Title: Sphingolipids in paw skin of male C57BL/6J mice on a serine/glycine-depleted diet and after dietary rescue

Male C57BL/6J mice were kept on a control diet or on a diet lacking serine and glycine for a year. Some of the depleted mice were then switched to either a control diet or a serine-supplemented diet for four months. Sphingolipids in paw skin were measured by targeted LC-MS/MS. Serine is the normal substrate of serine palmitoyltransferase, the first enzyme of sphingolipid synthesis. When serine is scarce, the enzyme uses alanine instead and forms 1-deoxysphingolipids, which cannot be broken down by the usual route and are toxic to nerves.

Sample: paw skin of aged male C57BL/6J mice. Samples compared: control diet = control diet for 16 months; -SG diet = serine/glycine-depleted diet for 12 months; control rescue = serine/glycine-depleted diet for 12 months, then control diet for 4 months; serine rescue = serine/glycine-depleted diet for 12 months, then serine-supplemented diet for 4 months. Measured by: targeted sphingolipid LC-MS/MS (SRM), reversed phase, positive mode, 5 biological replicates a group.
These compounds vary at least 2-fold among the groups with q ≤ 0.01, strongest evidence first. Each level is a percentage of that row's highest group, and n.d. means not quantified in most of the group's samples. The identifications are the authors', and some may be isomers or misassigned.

- Cer 18:0;O/18:0 — control diet = 33, -SG diet = 100, control rescue = 45, serine rescue = 18
- Cer 18:0;O/22:0 — control diet = 49, -SG diet = 100, control rescue = 48, serine rescue = 28
- Cer 18:0;O/20:0 — control diet = 52, -SG diet = 100, control rescue = 57, serine rescue = 28
- 1-Deoxysphinganine — control diet = 69, -SG diet = 100, control rescue = 44, serine rescue = 29
- Cer 18:1;O2/18:1 — control diet = 45, -SG diet = 38, control rescue = 100, serine rescue = 73

The deoxy species, namely 1-deoxysphinganine and the deoxy-dihydroceramides with 18:0, 20:0 and 22:0 acyl chains, are highest in skin from mice kept on the serine/glycine-depleted diet. They are lower after either rescue diet, and lowest after serine supplementation. This fits alanine being used by serine palmitoyltransferase when serine is short.